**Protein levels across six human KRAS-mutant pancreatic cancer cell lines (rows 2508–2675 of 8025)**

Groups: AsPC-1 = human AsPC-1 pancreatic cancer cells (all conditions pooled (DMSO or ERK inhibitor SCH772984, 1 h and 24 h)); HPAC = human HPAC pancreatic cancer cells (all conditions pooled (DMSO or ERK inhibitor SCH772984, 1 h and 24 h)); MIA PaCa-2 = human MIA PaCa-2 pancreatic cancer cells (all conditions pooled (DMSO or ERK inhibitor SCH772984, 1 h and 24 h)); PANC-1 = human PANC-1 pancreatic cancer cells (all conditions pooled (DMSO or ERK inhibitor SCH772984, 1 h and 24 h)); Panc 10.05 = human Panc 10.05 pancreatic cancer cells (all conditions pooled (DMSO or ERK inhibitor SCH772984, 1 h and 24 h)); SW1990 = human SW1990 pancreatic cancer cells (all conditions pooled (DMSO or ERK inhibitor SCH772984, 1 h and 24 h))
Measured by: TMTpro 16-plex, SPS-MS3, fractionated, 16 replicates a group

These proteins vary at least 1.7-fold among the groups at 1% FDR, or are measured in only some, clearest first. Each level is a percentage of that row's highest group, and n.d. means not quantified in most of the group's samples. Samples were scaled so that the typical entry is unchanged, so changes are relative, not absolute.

symbol	name	AsPC-1	HPAC	MIA PaCa-2	PANC-1	Panc 10.05	SW1990
UVSSA	UV-stimulated scaffold protein A	9	100	100	n.d.	n.d.	n.d.
KCTD9	BTB/POZ domain-containing protein KCTD9	71	22	100	13	9	78
DAGLB	Diacylglycerol lipase-beta	11	9	35	15	100	18
IRF2BPL	Probable E3 ubiquitin-protein ligase IRF2BPL	9	68	75	100	68	31
NPC2	NPC intracellular cholesterol transporter 2	26	56	20	9	20	100
COX19	Cytochrome c oxidase assembly protein COX19	38	46	100	29	9	11
ME2	NAD-dependent malic enzyme, mitochondrial	23	20	100	46	38	9
HOMER3	Homer protein homolog 3	27	9	99	44	100	30
NOVA2	RNA-binding protein Nova-2	15	55	100	13	9	30
PHKA2	Phosphorylase b kinase regulatory subunit alpha, liver isoform	9	28	100	11	46	55
PTGES	Prostaglandin E synthase	9	88	100	n.d.	12	11
UTRN	Utrophin	9	21	11	92	55	100
SLC25A15	Mitochondrial ornithine transporter 1	28	9	17	33	16	100
VAV2	Guanine nucleotide exchange factor VAV2	100	17	18	24	9	13
TMEM132A	Transmembrane protein 132A	100	26	n.d.	10	88	9
OTUB2	Ubiquitin thioesterase OTUB2	n.d.	n.d.	5	100	n.d.	n.d.
GEMIN8	Gem-associated protein 8	64	36	100	25	9	56
KNOP1	Lysine-rich nucleolar protein 1	34	20	36	100	9	41
LSM14B	Protein LSM14 homolog B	100	27	9	15	35	32
SH2D3A	SH2 domain-containing protein 3A	9	23	n.d.	n.d.	100	55
DENND1A	DENN domain-containing protein 1A	22	n.d.	100	n.d.	n.d.	9
PM20D2	Xaa-Arg dipeptidase	11	9	44	26	100	44
MYCBP2	E3 ubiquitin-protein ligase MYCBP2	24	22	35	48	9	100
AHCYL1	S-adenosylhomocysteine hydrolase-like protein 1	36	64	66	45	9	100
ATP1B1	Sodium/potassium-transporting ATPase subunit beta-1	88	84	9	19	37	100
FAM83G	Protein FAM83G	100	34	9	54	22	34
ALAS1	5-aminolevulinate synthase, non-specific, mitochondrial	46	38	9	100	11	66
THOC7	THO complex subunit 7	9	17	100	20	10	18
AHR	Aryl hydrocarbon receptor	100	44	n.d.	67	9	40
CDC42EP5	Cdc42 effector protein 5	48	23	n.d.	n.d.	9	100
TSPYL5	Testis-specific Y-encoded-like protein 5	n.d.	n.d.	9	100	n.d.	n.d.
TNFRSF10D	Tumor necrosis factor receptor superfamily member 10D	11	100	10	69	n.d.	9
VMA22	Vacuolar ATPase assembly protein VMA22	76	17	n.d.	100	14	9
NHERF2	Na(+)/H(+) exchange regulatory cofactor NHE-RF2	46	20	100	15	9	71
MANEAL	Glycoprotein endo-alpha-1,2-mannosidase-like protein	22	9	100	30	n.d.	19
GRAMD2B	GRAM domain-containing protein 2B	31	100	9	n.d.	28	13
ST14	Suppressor of tumorigenicity 14 protein	47	100	n.d.	n.d.	58	9
ACAD8	Isobutyryl-CoA dehydrogenase, mitochondrial	69	100	51	62	33	9
SLC38A2	Sodium-coupled neutral amino acid symporter 2	16	18	15	11	9	100
DHX33	ATP-dependent RNA helicase DHX33	25	9	100	57	31	30
ZNF146	Zinc finger protein OZF	9	100	13	51	22	10
SDF2	Stromal cell-derived factor 2	38	29	100	59	13	9
CLN6	Ceroid-lipofuscinosis neuronal protein 6	93	73	38	42	100	9
SCAP	Sterol regulatory element-binding protein cleavage-activating protein	9	100	47	n.d.	n.d.	21
ARHGEF28	Rho guanine nucleotide exchange factor 28	61	100	21	34	81	9
ACAD10	Acyl-CoA dehydrogenase family member 10	100	24	52	9	36	n.d.
EPSTI1	Epithelial-stromal interaction protein 1	9	n.d.	10	n.d.	n.d.	100
SRSF6	Serine/arginine-rich splicing factor 6	16	9	12	23	16	100
LAMC1	Laminin subunit gamma-1	11	57	9	61	78	100
INTS15	Integrator complex subunit 15	24	n.d.	n.d.	100	9	21
SLIT2	Slit homolog 2 protein	n.d.	100	n.d.	9	n.d.	12
ANXA5	Annexin A5	27	25	9	40	9	100
HIP1	Huntingtin-interacting protein 1	n.d.	9	77	100	31	34
TONSL	Tonsoku-like protein	9	49	100	23	32	36
CSNK1G3	Casein kinase I isoform gamma-3	79	55	19	30	100	9
MARVELD2	MARVEL domain-containing protein 2	100	32	n.d.	26	n.d.	9
EPM2AIP1	EPM2A-interacting protein 1	n.d.	94	100	9	27	54
MYO15B	Unconventional myosin-XVB	100	n.d.	n.d.	9	31	n.d.
TAOK2	Serine/threonine-protein kinase TAO2	48	9	99	100	n.d.	30
SLC7A1	High affinity cationic amino acid transporter 1	17	11	13	12	9	100
MYL9	Myosin regulatory light polypeptide 9	n.d.	9	13	33	n.d.	100
RLIG1	RNA ligase 1	9	100	41	99	92	53
ERI1	3'-5' exoribonuclease 1	63	26	30	9	12	100
MLLT10	Protein AF-10	9	n.d.	100	13	n.d.	41
ABHD5	1-acylglycerol-3-phosphate O-acyltransferase ABHD5	71	76	55	100	9	n.d.
MFSD5	Molybdate-anion transporter	100	29	9	27	29	19
ANKMY2	Ankyrin repeat and MYND domain-containing protein 2	100	72	9	81	24	81
SP2	Transcription factor Sp2	17	78	9	36	100	45
BRD2	Bromodomain-containing protein 2	9	33	26	20	100	37
PPIC	Peptidyl-prolyl cis-trans isomerase C	9	58	100	83	47	16
CXorf38	Uncharacterized protein CXorf38	66	35	9	23	100	21
MRPL30	Large ribosomal subunit protein uL30m	50	100	63	95	9	75
TPRKB	EKC/KEOPS complex subunit TPRKB	100	99	38	48	9	15
SMPD2	Sphingomyelin phosphodiesterase 2	57	9	60	75	n.d.	100
CST3	Cystatin-C	100	77	21	9	52	40
UVRAG	UV radiation resistance-associated gene protein	29	9	13	15	41	100
ITM2B	Integral membrane protein 2B	100	76	19	9	96	26
LRCH1	Leucine-rich repeat and calponin homology domain-containing protein 1	100	21	51	9	27	9
DENND4C	DENN domain-containing protein 4C	36	100	38	9	23	24
BPNT2	Golgi-resident adenosine 3',5'-bisphosphate 3'-phosphatase	9	100	45	18	55	49
ARHGAP45	Rho GTPase-activating protein 45	100	17	n.d.	9	n.d.	49
HIKESHI	Protein Hikeshi	32	36	39	9	100	13
UBA5	Ubiquitin-like modifier-activating enzyme 5	13	9	20	100	14	14
WDSUB1	WD repeat, SAM and U-box domain-containing protein 1	30	85	100	9	81	34
PDK2	[Pyruvate dehydrogenase (acetyl-transferring)] kinase isozyme 2, mitochondrial	100	n.d.	9	21	73	15
MCRIP1	Mapk-regulated corepressor-interacting protein 1	100	9	90	33	26	42
SPAG1	Sperm-associated antigen 1	18	52	9	39	100	12
PBDC1	Protein PBDC1	100	25	74	31	43	9
NDC80	Kinetochore protein NDC80 homolog	17	9	43	25	100	31
ATG101	Autophagy-related protein 101	12	31	39	100	93	9
ARMC7	Armadillo repeat-containing protein 7	n.d.	100	n.d.	20	9	n.d.
MMTAG2	Multiple myeloma tumor-associated protein 2	100	9	44	33	17	61
MCM10	Protein MCM10 homolog	n.d.	n.d.	8	100	n.d.	34
FRAS1	Extracellular matrix organizing protein FRAS1	n.d.	27	5	n.d.	n.d.	100
CRELD1	Protein disulfide isomerase CRELD1	10	100	n.d.	67	9	21
AP5B1	AP-5 complex subunit beta-1	66	n.d.	68	100	17	9
MTMR14	Phosphatidylinositol-3,5-bisphosphate 3-phosphatase MTMR14	100	9	28	n.d.	30	21
PNMA1	Paraneoplastic antigen Ma1	18	n.d.	38	9	40	100
RAB6B	Ras-related protein Rab-6B	9	n.d.	57	100	n.d.	n.d.
H6PD	GDH/6PGL endoplasmic bifunctional protein	30	39	100	49	9	22
SIRT2	NAD-dependent protein deacetylase sirtuin-2	100	20	45	75	9	52
FAM117B	Protein FAM117B	9	n.d.	100	10	n.d.	n.d.
FCSK	L-fucose kinase	28	20	100	n.d.	44	9
ARFGEF3	Brefeldin A-inhibited guanine nucleotide-exchange protein 3	n.d.	100	12	9	14	66
ZNF24	Zinc finger protein 24	37	84	100	88	16	9
NHS	Actin remodeling regulator NHS	n.d.	n.d.	n.d.	n.d.	9	100
PCTP	Phosphatidylcholine transfer protein	49	100	34	91	9	63
PHKA1	Phosphorylase b kinase regulatory subunit alpha, skeletal muscle isoform	36	9	54	59	100	47
RBBP8	DNA endonuclease RBBP8	9	n.d.	100	n.d.	n.d.	75
DCP1B	mRNA-decapping enzyme 1B	9	29	100	n.d.	n.d.	64
ABHD17B	Alpha/beta hydrolase domain-containing protein 17B	n.d.	100	45	57	9	n.d.
SCARB2	Lysosome membrane protein 2	100	81	12	22	9	37
SLC44A2	Choline transporter-like protein 2	n.d.	17	11	n.d.	100	9
DHRS3	Short-chain dehydrogenase/reductase 3	76	100	17	17	n.d.	9
PLCB1	1-phosphatidylinositol 4,5-bisphosphate phosphodiesterase beta-1	9	n.d.	n.d.	100	76	n.d.
CASKIN2	Caskin-2	100	9	56	76	63	47
SUMO1	Small ubiquitin-related modifier 1	91	78	100	18	35	9
E4F1	Transcription factor E4F1	100	46	22	46	n.d.	9
SLC2A1	Solute carrier family 2, facilitated glucose transporter member 1	35	100	12	9	14	38
CD59	CD59 glycoprotein	55	18	9	16	23	100
RPS27L	Ribosomal protein eS27-like	17	9	24	29	23	100
SASH1	SAM and SH3 domain-containing protein 1	53	23	9	28	100	13
MPST	3-mercaptopyruvate sulfurtransferase	82	100	47	29	10	37
TWF2	Twinfilin-2	86	100	28	36	10	81
SOD1	Superoxide dismutase [Cu-Zn]	47	10	46	10	12	100
FTH1	Ferritin heavy chain	29	34	54	65	10	100
WRN	Bifunctional 3'-5' exonuclease/ATP-dependent helicase WRN	36	59	100	10	31	17
PKP4	Plakophilin-4	36	91	32	37	100	10
TIMP1	Metalloproteinase inhibitor 1	38	57	100	17	26	10
PRPF39	Pre-mRNA-processing factor 39	33	12	100	43	10	40
CDC26	Anaphase-promoting complex subunit CDC26	39	10	92	11	n.d.	100
ACADSB	Short/branched chain specific acyl-CoA dehydrogenase, mitochondrial	10	42	88	100	38	24
NR2C2	Nuclear receptor subfamily 2 group C member 2	55	46	15	10	12	100
FAM162A	Protein FAM162A	51	28	58	100	10	23
MELK	Maternal embryonic leucine zipper kinase	11	13	29	100	10	14
TBC1D8	TBC1 domain family member 8	100	10	n.d.	41	97	15
STX3	Syntaxin-3	100	69	n.d.	21	64	10
PSTPIP2	Proline-serine-threonine phosphatase-interacting protein 2	n.d.	85	100	10	n.d.	48
TGFA	Protransforming growth factor alpha	10	57	n.d.	n.d.	100	69
EXT2	Exostosin-2	10	n.d.	41	17	26	100
BRD3	Bromodomain-containing protein 3	11	89	100	10	78	45
CMC4	Cx9C motif-containing protein 4	100	24	37	73	10	76
INO80	Chromatin-remodeling ATPase INO80	54	46	10	73	51	100
COP1	E3 ubiquitin-protein ligase COP1	32	26	100	32	10	n.d.
FER	Tyrosine-protein kinase Fer	37	10	100	13	95	25
DSN1	Kinetochore-associated protein DSN1 homolog	44	21	12	10	100	26
MVP	Major vault protein	100	17	10	25	20	46
GOSR2	Golgi SNAP receptor complex member 2	45	43	58	65	10	100
PSME2	Proteasome activator complex subunit 2	24	14	10	12	16	100
CXADR	Coxsackievirus and adenovirus receptor	87	n.d.	10	100	71	40
TMX3	Protein disulfide-isomerase TMX3	10	100	42	49	43	23
STMN3	Stathmin-3	53	10	100	28	n.d.	46
ZDHHC4	Palmitoyltransferase ZDHHC4	n.d.	n.d.	n.d.	100	n.d.	10
PHLDA1	Pleckstrin homology-like domain family A member 1	100	74	26	10	57	13
ALPP	Alkaline phosphatase, placental type	79	100	n.d.	22	n.d.	10
SPCS3	Signal peptidase complex subunit 3	18	42	85	79	10	100
KMT2A	Histone-lysine N-methyltransferase 2A	42	20	25	100	23	10
METTL17	Ribosome assembly protein METTL17, mitochondrial	14	29	100	n.d.	10	21
PRDX2	Peroxiredoxin-2	23	47	54	10	25	100
CTSB	Cathepsin B	100	36	69	35	10	43
SPATA20	Spermatogenesis-associated protein 20	10	n.d.	100	17	44	34
IDH2	Isocitrate dehydrogenase [NADP], mitochondrial	59	10	73	100	25	53
RANBP9	Ran-binding protein 9	10	58	23	64	100	45
UXS1	UDP-glucuronic acid decarboxylase 1	99	72	23	100	64	10
ABCD1	ATP-binding cassette sub-family D member 1	35	10	20	100	11	50
AP1G2	AP-1 complex subunit gamma-like 2	58	74	12	10	20	100
TTC9	Tetratricopeptide repeat protein 9A	n.d.	29	n.d.	n.d.	9	100
SAC3D1	SAC3 domain-containing protein 1	10	23	100	n.d.	n.d.	23